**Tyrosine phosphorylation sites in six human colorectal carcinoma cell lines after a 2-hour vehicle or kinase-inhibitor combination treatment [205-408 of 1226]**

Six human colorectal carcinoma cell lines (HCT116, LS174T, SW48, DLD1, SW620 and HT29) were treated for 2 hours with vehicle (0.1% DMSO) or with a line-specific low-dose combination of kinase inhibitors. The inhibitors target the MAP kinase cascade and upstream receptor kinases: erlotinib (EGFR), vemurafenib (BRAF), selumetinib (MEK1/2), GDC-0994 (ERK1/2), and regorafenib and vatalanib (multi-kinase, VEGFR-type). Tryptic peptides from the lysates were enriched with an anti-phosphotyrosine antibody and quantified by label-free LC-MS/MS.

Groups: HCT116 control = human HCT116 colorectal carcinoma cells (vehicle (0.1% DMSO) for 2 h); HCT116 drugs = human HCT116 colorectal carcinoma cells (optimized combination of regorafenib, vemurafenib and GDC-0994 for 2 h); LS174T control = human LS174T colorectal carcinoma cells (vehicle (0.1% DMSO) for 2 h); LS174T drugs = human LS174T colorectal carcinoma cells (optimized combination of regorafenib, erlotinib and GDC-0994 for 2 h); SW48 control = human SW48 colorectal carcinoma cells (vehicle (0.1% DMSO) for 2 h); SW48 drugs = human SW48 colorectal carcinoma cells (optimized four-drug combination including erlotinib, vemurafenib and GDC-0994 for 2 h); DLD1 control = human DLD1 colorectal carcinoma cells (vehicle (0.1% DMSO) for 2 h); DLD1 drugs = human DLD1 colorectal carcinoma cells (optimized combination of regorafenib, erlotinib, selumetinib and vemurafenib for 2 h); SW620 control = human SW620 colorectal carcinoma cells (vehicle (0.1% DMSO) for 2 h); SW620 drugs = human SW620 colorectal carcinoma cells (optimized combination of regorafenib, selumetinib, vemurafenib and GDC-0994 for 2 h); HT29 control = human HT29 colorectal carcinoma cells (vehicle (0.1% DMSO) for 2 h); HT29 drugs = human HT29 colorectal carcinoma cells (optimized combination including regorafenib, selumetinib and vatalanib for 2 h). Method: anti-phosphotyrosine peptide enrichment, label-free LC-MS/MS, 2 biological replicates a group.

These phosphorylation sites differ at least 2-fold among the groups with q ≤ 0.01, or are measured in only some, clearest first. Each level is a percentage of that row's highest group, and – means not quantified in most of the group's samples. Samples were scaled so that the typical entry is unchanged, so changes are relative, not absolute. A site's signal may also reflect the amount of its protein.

gene	site	accession	name	HCT116 control	HCT116 drugs	LS174T control	LS174T drugs	SW48 control	SW48 drugs	DLD1 control	DLD1 drugs	SW620 control	SW620 drugs	HT29 control	HT29 drugs
PXN	Y88	P49023	Paxillin	6	9	28	24	4	3	19	16	31	29	76	100
LDHA	Y10	P00338	L-lactate dehydrogenase A chain	26	20	20	22	12	9	18	16	100	59	35	30
PLEKHA6	Y492	Q9Y2H5	Pleckstrin homology domain-containing family A member 6	4	4	27	16	–	–	18	12	100	42	21	15
DSP	Y95	P15924	Desmoplakin	–	2	62	100	10	8	30	53	28	34	3	5
SIGIRR	Y402	Q6IA17	Single Ig IL-1-related receptor	11	3	34	37	18	17	19	22	7	12	88	100
STAT3	Y705	P40763	Signal transducer and activator of transcription 3	100	75	14	12	5	4	42	36	2	2	9	9
UGDH	Y199	O60701	UDP-glucose 6-dehydrogenase	12	12	10	15	2	–	–	–	100	–	45	–
BCAR1	Y306	P56945	Breast cancer anti-estrogen resistance protein 1	7	11	17	12	9	6	31	29	33	26	48	100
JAK2	Y570	O60674	Tyrosine-protein kinase JAK2	85	100	44	47	95	97	54	61	10	14	16	13
EPHB6	Y635	O15197	Ephrin type-B receptor 6	–	–	4	4	3	7	–	–	90	100	–	–
SEC16A	Y1202	O15027	Protein transport protein Sec16A	3	6	21	30	32	52	39	100	7	12	6	5
RBM3	Y146	P98179	RNA-binding protein 3	19	27	22	32	9	16	36	32	86	100	5	18
DSC2/DSC3	Y823	Q02487	Desmocollin-2	5	5	86	100	47	57	8	10	5	5	13	22
PYGL	Y204	P06737	Glycogen phosphorylase, liver form	100	79	–	–	13	17	–	–	5	7	–	–
SYK	Y352	P43405	Tyrosine-protein kinase SYK	7	4	13	18	16	10	–	4	100	59	–	–
PARD3	Y388	Q8TEW0	Partitioning defective 3 homolog	54	40	38	28	52	54	92	100	9	5	55	43
PKP3	Y84	Q9Y446	Plakophilin-3	7	8	28	38	12	9	65	100	11	11	49	28
TJP1	Y1128	Q07157	Tight junction protein 1	8	6	6	8	15	21	30	100	4	5	12	6
PAG1	Y227	Q9NWQ8	Phosphoprotein associated with glycosphingolipid-enriched microdomains 1	18	16	87	100	20	13	24	31	14	14	7	13
PKP4	Y415	Q99569	Plakophilin-4	14	7	–	–	66	100	14	11	41	29	12	8
ACLY	Y682	P53396	ATP-citrate synthase	69	100	8	8	13	16	10	11	6	9	11	14
EPHB2	S575	P29323	Ephrin type-B receptor 2	–	–	86	100	6	–	10	4	59	93	–	–
NEDD9	Y629 and/or Y631	Q14511	Enhancer of filamentation 1	–	–	58	81	3	4	53	100	10	19	71	71
PTPRA	Y798	P18433	Receptor-type tyrosine-protein phosphatase alpha	37	35	10	10	50	65	13	17	76	100	44	36
TJP1	Y1140	Q07157	Tight junction protein 1	17	18	–	–	2	29	79	100	13	12	19	16
BCAR3	Y117	O75815	Breast cancer anti-estrogen resistance protein 3	62	58	4	4	35	65	24	33	30	32	72	100
NUCB2	Y169	P80303	Nucleobindin-2	–	–	91	100	–	4	31	27	–	–	52	55
PALLD	Y731	Q8WX93	Palladin	66	100	–	9	2	–	–	3	3	–	–	–
TJP1	Y1419	Q07157	Tight junction protein 1	17	13	7	7	23	23	70	100	7	9	8	6
CTNND1	S230	O60716	Catenin delta-1	16	11	3	–	–	–	31	18	13	7	60	100
SON	Y914	P18583	Protein SON	100	80	7	7	–	5	10	10	2	4	–	–
UACA	Y375	Q9BZF9	Uveal autoantigen with coiled-coil domains and ankyrin repeats	9	9	16	13	11	13	60	100	7	9	15	19
MET	Y1365	P08581	Hepatocyte growth factor receptor	<1	1	<1	<1	–	–	19	17	–	5	84	100
SHB	Y246	Q15464	SH2 domain-containing adapter protein B	78	29	66	49	76	100	88	38	38	10	69	15
TJP1	Y1191	Q07157	Tight junction protein 1	8	9	7	9	22	22	72	100	5	5	8	13
ANXA2/ANXA2P2	Y316	P07355	Annexin A2	20	–	2	–	82	100	20	21	11	17	34	32
IRS1	Y896	P35568	Insulin receptor substrate 1	–	–	–	1	2	12	–	33	3	3	39	100
CFL1	Y68	P23528	Cofilin-1	8	3	10	15	9	5	15	7	100	19	20	13
PKP2	Y166	Q99959	Plakophilin-2	4	3	100	99	16	16	46	42	32	31	13	26
NCL	Y402	P19338	Nucleolin	95	100	24	3	53	54	–	–	–	5	–	84
FRK	Y46	P42685	Tyrosine-protein kinase FRK	19	8	–	–	23	29	100	37	80	17	50	12
LPP	Y300	Q93052	Lipoma-preferred partner	5	3	15	14	10	6	16	13	22	14	76	100
CLDN3	Y214	O15551	Claudin-3	7	5	100	100	–	–	29	37	19	15	30	52
SHB	Y114	Q15464	SH2 domain-containing adapter protein B	36	13	100	86	78	53	83	42	18	7	15	3
PIK3R1	Y556	P27986	Phosphatidylinositol 3-kinase regulatory subunit alpha	3	4	94	100	5	6	49	58	2	8	2	15
MTMR10	Y708	Q9NXD2	Myotubularin-related protein 10	20	15	13	15	14	8	13	18	100	61	18	21
ASS1	Y359	P00966	Argininosuccinate synthase	13	13	60	41	13	12	76	100	9	7	5	10
NECTIN2	Y454	Q92692	Nectin-2	3	3	14	14	5	6	21	22	21	5	52	100
GPRC5A	Y350	Q8NFJ5	Retinoic acid-induced protein 3	8	8	42	39	84	100	19	22	10	9	66	59
TNS1	Y1358	Q9HBL0	Tensin-1	12	1	–	–	–	–	–	–	–	–	62	100
APP	Y757	P05067	Amyloid-beta precursor protein	6	9	86	82	22	13	34	21	100	88	32	37
GPRC5A	Y317	Q8NFJ5	Retinoic acid-induced protein 3	5	6	21	24	74	100	12	11	10	12	55	6
MAGI3	Y353	Q5TCQ9	Membrane-associated guanylate kinase, WW and PDZ domain-containing protein 3	–	–	8	11	44	31	80	100	8	9	29	50
ARHGAP12	S240 and/or Y243	Q8IWW6	Rho GTPase-activating protein 12	100	85	50	41	16	16	10	8	46	30	64	81
CTNND1	Y96	O60716	Catenin delta-1	10	8	2	–	–	–	91	100	24	18	57	100
PKP2	Y631	Q99959	Plakophilin-2	2	3	94	82	15	2	100	84	47	37	6	9
DCBLD2	Y597	Q96PD2	Discoidin, CUB and LCCL domain-containing protein 2	29	55	11	11	6	–	15	13	57	41	52	100
PIK3R2	Y605	O00459	Phosphatidylinositol 3-kinase regulatory subunit beta	100	68	75	48	7	8	91	72	23	22	13	22
ROBO1	Y1038	Q9Y6N7	Roundabout homolog 1	–	–	6	10	11	11	–	–	68	100	6	3
BCR/ABR	Y1069	P11274	Breakpoint cluster region protein	–	10	97	100	55	21	–	6	5	–	9	–
PGM1	Y353	P36871	Phosphoglucomutase-1	100	82	32	33	13	14	33	35	58	83	13	9
ANKS1A	Y455	Q92625	Ankyrin repeat and SAM domain-containing protein 1A	23	20	54	44	19	24	9	11	34	34	100	96
HMGB1	Y109	P09429	High mobility group protein B1	91	71	39	35	35	21	43	4	91	94	–	100
NEDD9	Y241	Q14511	Enhancer of filamentation 1	–	–	44	43	3	5	50	81	8	–	89	100
TNS2	Y483	Q63HR2	Tensin-2	12	13	34	31	3	3	3	7	11	8	65	100
PKP2	Y194 and/or S197	Q99959	Plakophilin-2	–	–	68	100	–	12	10	20	–	2	–	–
RPL4	Y264	P36578	Large ribosomal subunit protein uL4	–	16	12	8	9	7	8	6	100	20	7	9
MAPK14	T180	Q16539	Mitogen-activated protein kinase 14	50	36	14	6	100	41	6	2	9	11	7	4
TEC	Y519	P42680	Tyrosine-protein kinase Tec	19	17	25	25	8	9	30	29	–	–	63	100
EFNB1	Y313	P98172	Ephrin-B1	4	4	44	43	4	24	6	5	27	39	40	100
PARD3	Y1269	Q8TEW0	Partitioning defective 3 homolog	–	–	–	2	15	–	72	100	5	–	11	12
CPD	T1368	O75976	Carboxypeptidase D	27	20	100	99	92	86	22	17	60	4	70	48
TNS3	Y584	Q68CZ2	Tensin-3	5	5	10	12	7	8	16	20	84	100	20	35
ANXA2/ANXA2P2	Y317	P07355	Annexin A2	17	16	8	7	81	100	9	10	12	13	38	33
TSPAN3	Y243	O60637	Tetraspanin-3	9	9	45	47	34	23	15	11	82	100	79	51
ITSN2	Y553	Q9NZM3	Intersectin-2	75	45	36	30	12	11	77	55	100	87	32	29
LSR	Y309	Q86X29	Lipolysis-stimulated lipoprotein receptor	19	21	50	60	24	11	77	100	24	23	6	8
CAV1	Y14	Q03135	Caveolin-1	36	34	–	–	100	93	9	12	12	11	37	43
TNS3	S776	Q68CZ2	Tensin-3	12	9	29	19	17	13	31	18	100	51	49	34
MARVELD2	Y14	Q8N4S9	MARVEL domain-containing protein 2	15	8	29	22	16	15	60	100	24	18	25	49
LSR	Y372	Q86X29	Lipolysis-stimulated lipoprotein receptor	4	4	22	18	10	12	41	52	–	–	65	100
USP6NL	Y39	Q92738	USP6 N-terminal-like protein	–	–	9	11	24	24	58	67	18	21	76	100
SHC1	Y349 and/or Y350	P29353	SHC-transforming protein 1	5	4	29	7	100	19	35	4	5	8	59	61
PAG1	Y163	Q9NWQ8	Phosphoprotein associated with glycosphingolipid-enriched microdomains 1	11	7	73	100	22	18	32	39	13	17	10	11
DHX9	Y9	Q08211	ATP-dependent RNA helicase A	100	93	13	15	43	44	–	9	20	18	15	12
GPRC5C	Y387	Q9NQ84	G-protein coupled receptor family C group 5 member C	8	7	12	13	13	15	6	–	100	89	18	19
PKP4	Y390	Q99569	Plakophilin-4	23	16	11	8	100	97	27	27	26	12	34	23
PKP3	Y327	Q9Y446	Plakophilin-3	–	–	4	14	–	–	49	100	–	–	15	–
GAB1	Y627	Q13480	GRB2-associated-binding protein 1	<1	–	12	–	27	–	24	–	–	–	100	53
ZYX	Y316	Q15942	Zyxin	12	2	100	83	92	88	–	25	31	20	–	86
SART3	Y298	Q15020	Spliceosome associated factor 3, U4/U6 recycling protein	97	100	10	11	54	62	9	10	–	–	8	12
FAM83B	Y336	Q5T0W9	Protein FAM83B	6	6	89	100	32	34	24	25	–	–	47	50
ARHGAP12	T231	Q8IWW6	Rho GTPase-activating protein 12	100	85	50	41	16	16	10	8	46	30	64	81
CRIP2	Y77	P52943	Cysteine-rich protein 2	59	59	–	–	100	95	–	–	2	–	60	54
GOPC	Y457	Q9HD26	Golgi-associated PDZ and coiled-coil motif-containing protein	34	45	3	49	–	29	86	100	4	66	–	37
FER	Y497	P16591	Tyrosine-protein kinase Fer	84	100	14	13	56	68	–	–	6	–	11	16
PDCD6IP	Y319	Q8WUM4	Programmed cell death 6-interacting protein	–	–	13	10	80	100	12	11	14	15	12	14
MST1R	Y1238	Q04912	Macrophage-stimulating protein receptor	4	5	8	9	3	3	18	22	3	5	55	100
DDB1	Y871	Q16531	DNA damage-binding protein 1	100	83	11	12	37	47	–	–	6	8	–	7
MYO10	Y1134	Q9HD67	Unconventional myosin-X	6	–	20	15	–	8	33	41	100	82	8	17
PKP4	Y1094	Q99569	Plakophilin-4	18	10	5	4	54	100	13	13	21	17	32	18
KLC2	Y431	Q9H0B6	Kinesin light chain 2	33	26	43	43	40	39	100	77	19	6	36	29
STAT1	Y701	P42224	Signal transducer and activator of transcription 1-alpha/beta	100	–	–	–	–	–	6	11	2	2	8	3
SH2D3A	S218	Q9BRG2	SH2 domain-containing protein 3A	100	92	79	74	29	45	32	38	11	7	27	29
MAP4K5	Y31	Q9Y4K4	Mitogen-activated protein kinase kinase kinase kinase 5	13	–	7	6	28	16	37	22	71	100	26	21
RPS2	Y248	P15880	Small ribosomal subunit protein uS5	77	82	100	94	22	23	7	35	51	42	23	24
PCDH1	Y897	Q08174	Protocadherin-1	5	15	94	100	5	–	8	5	5	6	26	20
ACTN4/ACTN1	Y878	O43707	Alpha-actinin-4	–	–	–	–	100	81	–	–	–	–	3	5
ARHGEF5	Y656	Q12774	Rho guanine nucleotide exchange factor 5	11	11	45	20	100	46	33	11	24	9	35	52
TMEM127	Y2	O75204	Transmembrane protein 127	8	14	40	22	100	7	28	–	52	4	15	38
SNRNP200	Y780	O75643	U5 small nuclear ribonucleoprotein 200 kDa helicase	100	71	9	15	25	23	–	18	5	–	–	–
CTNND1	Y257	O60716	Catenin delta-1	36	43	8	8	–	–	93	95	82	50	34	100
JUP	Y550	P14923	Junction plakoglobin	22	16	86	100	32	25	48	41	10	8	23	27
TUBA1B/TUBA1A	Y432	P68363	Tubulin alpha-1B chain	11	8	17	25	10	12	31	57	51	100	79	68
PLEKHA5	S855	Q9HAU0	Pleckstrin homology domain-containing family A member 5	6	4	8	–	11	20	–	–	–	–	–	100
PLEKHN1	S575	Q494U1	Pleckstrin homology domain-containing family N member 1	10	12	18	24	20	28	63	77	–	–	83	100
BAIAP2L1	Y293	Q9UHR4	BAR/IMD domain-containing adapter protein 2-like 1	–	8	5	7	13	9	24	20	11	–	35	100
C9orf78	Y147	Q9NZ63	Splicing factor C9orf78	100	86	25	26	54	56	23	23	44	70	15	12
GAB1	Y242	Q13480	GRB2-associated-binding protein 1	3	–	4	4	18	11	26	18	–	–	100	69
CLDN3	Y219	O15551	Claudin-3	–	4	100	87	–	–	13	16	8	9	57	68
PTK6	Y114	Q13882	Protein-tyrosine kinase 6	–	–	45	34	9	5	100	38	15	9	26	12
EPB41L2	Y623	O43491	Band 4.1-like protein 2	6	5	–	–	3	3	7	6	6	4	32	100
APLP2	Y755	Q06481	Amyloid beta precursor like protein 2	6	7	33	36	11	8	8	12	100	86	40	1
TNS1	Y1427	Q9HBL0	Tensin-1	12	15	–	–	–	5	–	–	–	–	54	100
YLPM1	Y1406	P49750	YLP motif-containing protein 1	73	100	9	8	8	21	–	–	–	–	4	–
MRPL58	Y49	Q14197	Large ribosomal subunit protein mL62	76	87	26	28	36	46	61	93	71	100	2	–
AKAP12	Y374	Q02952	A-kinase anchor protein 12	100	–	–	–	7	12	–	–	10	11	–	–
LIMA1	Y452	Q9UHB6	LIM domain and actin-binding protein 1	–	22	36	30	2	17	–	–	4	94	4	100
CAV1	Y6	Q03135	Caveolin-1	13	–	–	–	100	73	9	8	8	–	34	30
CBLC	Y402	Q9ULV8	E3 ubiquitin-protein ligase CBL-C	34	29	100	97	4	–	18	–	–	–	–	97
ACLY	Y131	P53396	ATP-citrate synthase	100	96	15	18	27	31	21	22	11	14	40	35
BCAR1	Y224	P56945	Breast cancer anti-estrogen resistance protein 1	19	25	30	24	16	22	62	65	73	75	84	100
PLEKHA5	Y134	Q9HAU0	Pleckstrin homology domain-containing family A member 5	–	7	8	12	44	100	31	25	13	6	25	10
LYN	Y306	P07948	Tyrosine-protein kinase Lyn	20	23	45	41	36	16	42	48	87	100	4	8
VCL	Y822	P18206	Vinculin	33	36	10	9	20	12	46	53	26	28	75	100
DAZAP1	Y405	Q96EP5	DAZ-associated protein 1	8	–	7	8	5	–	100	5	10	–	12	–
C11orf52	Y103	Q96A22	Uncharacterized protein C11orf52	24	17	8	8	–	–	14	16	36	23	79	100
EGFR	Y1125	P00533	Epidermal growth factor receptor	3	4	5	4	100	–	5	5	–	–	–	–
FLOT2	Y163	Q14254	Flotillin-2	35	31	11	10	46	47	54	60	85	100	39	38
DNAJB4	Y172	Q9UDY4	DnaJ homolog subfamily B member 4	36	27	18	19	10	9	17	11	100	37	7	8
PXN	S85	P49023	Paxillin	8	9	28	24	4	3	19	16	28	29	76	100
CPD	Y1344	O75976	Carboxypeptidase D	22	3	100	97	78	28	20	10	94	82	67	69
GAB1	Y406	Q13480	GRB2-associated-binding protein 1	7	3	9	5	15	13	39	20	–	–	89	100
CTNNB1	Y489	P35222	Catenin beta-1	93	70	100	88	48	44	89	77	72	59	16	10
IL6ST	Y905	P40189	Interleukin-6 receptor subunit beta	6	8	13	13	11	6	99	100	5	7	25	29
PLEC	Y1419	Q15149	Plectin	–	–	9	–	5	–	67	93	32	82	100	63
TJP1	Y1361	Q07157	Tight junction protein 1	9	10	–	13	26	–	72	100	6	–	–	24
NEDD9	Y223	Q14511	Enhancer of filamentation 1	–	–	22	22	–	–	40	40	7	4	81	100
CEP170	Y963	Q5SW79	Centrosomal protein of 170 kDa	18	16	100	94	4	9	7	8	4	17	9	9
PKP4	Y157	Q99569	Plakophilin-4	–	16	14	–	–	1	46	–	–	–	70	100
WRNIP1	Y500	Q96S55	ATPase WRNIP1	74	99	40	42	100	85	12	13	45	52	44	52
CLDN2	Y224	P57739	Claudin-2	–	–	–	–	4	–	62	100	–	–	100	87
F2R	Y420	P25116	Proteinase-activated receptor 1	–	–	–	–	3	–	9	8	–	–	65	100
YES1	Y537	P07947	Tyrosine-protein kinase Yes	–	–	–	5	60	92	14	88	–	–	100	97
SLC39A3	Y147	Q9BRY0	Zinc transporter ZIP3	10	8	100	74	37	32	30	23	27	25	25	16
S100A14	Y32	Q9HCY8	Protein S100-A14	16	18	100	89	–	–	50	36	–	–	9	6
ACTR10	Y4	Q9NZ32	Actin-related protein 10	83	100	62	68	57	53	6	–	92	67	–	14
CLDN4	Y193 and/or S198	O14493	Claudin-4	–	–	10	14	–	–	68	100	3	–	–	–
GAB1	Y373	Q13480	GRB2-associated-binding protein 1	–	–	3	–	18	–	19	12	–	–	100	–
SH2D3A	Y231	Q9BRG2	SH2 domain-containing protein 3A	100	83	72	67	27	41	29	34	10	6	24	27
SPRED2	Y251	Q7Z698	Sprouty-related, EVH1 domain-containing protein 2	3	5	3	3	4	2	5	4	8	6	21	100
ERBIN	Y1164	Q96RT1	Erbin	6	3	15	18	52	100	27	–	18	13	–	–
MYO6	Y1121	Q9UM54	Unconventional myosin-VI	33	32	18	14	81	31	68	60	48	31	100	82
ASAP2	S722	O43150	Arf-GAP with SH3 domain, ANK repeat and PH domain-containing protein 2	–	–	7	10	6	17	–	–	11	5	88	100
UPF1	Y488	Q92900	Regulator of nonsense transcripts 1	88	100	29	28	36	51	–	–	7	–	–	–
ZNF207	Y45	O43670	BUB3-interacting and GLEBS motif-containing protein ZNF207	100	2	17	15	35	60	15	22	16	10	47	34
ATP1A1	Y260	P05023	Sodium/potassium-transporting ATPase subunit alpha-1	45	47	100	81	13	5	42	57	29	35	28	43
MAP4	Y47	P27816	Microtubule-associated protein 4	53	57	58	62	95	71	100	99	–	7	–	–
SDCBP	Y50	O00560	Syntenin-1	–	5	24	25	73	100	30	34	42	53	34	33
NKD2	Y256	Q969F2	Protein naked cuticle homolog 2	–	–	–	–	–	–	–	–	98	100	4	–
PTPN11	Y62	Q06124	Tyrosine-protein phosphatase non-receptor type 11	34	38	19	14	68	100	10	12	16	17	27	26
TRAP1	Y498	Q12931	Heat shock protein 75 kDa, mitochondrial	31	34	24	21	90	100	18	20	9	12	12	18
SIPA1L1	Y1133	O43166	Signal-induced proliferation-associated 1-like protein 1	17	18	5	–	–	–	100	96	15	14	54	78
RGS10	Y94	O43665	Regulator of G-protein signaling 10	100	67	3	7	20	31	18	24	–	8	6	–
PKP3	Y176	Q9Y446	Plakophilin-3	10	8	84	56	80	65	100	60	96	42	62	54
SLU7	Y297	O95391	Pre-mRNA-splicing factor SLU7	68	100	12	17	51	40	–	–	17	15	–	7
KIAA1217	Y244	Q5T5P2	Sickle tail protein homolog	–	–	13	11	–	–	100	97	10	9	–	–
EPB41L2	Y88	O43491	Band 4.1-like protein 2	7	10	21	22	12	17	28	28	10	10	25	100
CTNND1	S252	O60716	Catenin delta-1	19	13	5	4	–	–	51	55	40	10	43	100
PKP4	Y1139	Q99569	Plakophilin-4	11	16	3	3	–	100	17	16	3	–	23	8
NOS1AP	Y7	O75052	Carboxyl-terminal PDZ ligand of neuronal nitric oxide synthase protein	–	–	–	5	–	6	100	55	17	9	5	–
ERBB3	Y1307	P21860	Receptor tyrosine-protein kinase erbB-3	4	4	37	33	32	26	44	45	100	64	69	–
EFNB2/EFNB1	Y316	P52799	Ephrin-B2	–	–	8	5	9	13	–	4	21	20	25	100
FRK	Y387	P42685	Tyrosine-protein kinase FRK	–	6	–	–	16	12	88	100	77	52	16	16
TSG101	Y390	Q99816	Tumor susceptibility gene 101 protein	–	–	–	2	98	100	–	–	–	–	4	–
EIF3B	Y449	P55884	Eukaryotic translation initiation factor 3 subunit B	84	85	10	18	75	100	15	22	21	33	35	29
SON	Y956	P18583	Protein SON	96	100	13	16	10	12	–	–	–	4	–	–
KRT18	S23	P05783	Keratin, type I cytoskeletal 18	17	18	80	75	21	9	52	36	46	31	100	95
SASH1	Y766	O94885	SAM and SH3 domain-containing protein 1	10	8	65	28	54	100	43	18	7	–	–	–
BAG3	Y205	O95817	BAG family molecular chaperone regulator 3	100	84	25	32	22	26	87	92	12	3	37	21
LPP	Y273	Q93052	Lipoma-preferred partner	5	7	12	11	11	–	17	19	19	18	88	100
BBS4	Y361	Q96RK4	BBSome complex member BBS4	–	–	–	–	3	–	–	–	–	–	51	100
ANXA2/ANXA2P2	Y318	P07355	Annexin A2	16	19	9	8	76	100	9	10	9	11	40	38
ZNF185	Y408	O15231	Zinc finger protein 185	23	30	11	13	100	66	–	–	7	9	–	–
DDX42	Y682	Q86XP3	ATP-dependent RNA helicase DDX42	100	87	15	20	53	44	21	21	27	55	16	13
USP6NL	Y764	Q92738	USP6 N-terminal-like protein	–	7	9	11	14	12	52	100	19	20	9	–
PTK6	Y342	Q13882	Protein-tyrosine kinase 6	6	–	53	60	7	–	100	35	39	18	60	82
WBP11	Y114	Q9Y2W2	WW domain-binding protein 11	5	8	–	21	–	15	15	17	54	100	14	11
TJP1	Y1066	Q07157	Tight junction protein 1	–	–	23	–	49	–	100	–	2	–	–	59
TCF25	Y179	Q9BQ70	Ribosome quality control complex subunit TCF25	79	100	31	31	8	29	15	13	8	10	15	7
SON	Y928	P18583	Protein SON	100	–	26	26	7	8	20	19	–	6	5	6
MAPK13	Y182	O15264	Mitogen-activated protein kinase 13	33	100	19	35	22	23	21	29	9	66	17	26
ZNF24	Y279	P17028	Zinc finger protein 24	100	98	23	23	71	25	9	4	5	7	13	7
SYTL2	Y400	Q9HCH5	Synaptotagmin-like protein 2	38	38	11	8	–	–	100	66	–	–	12	17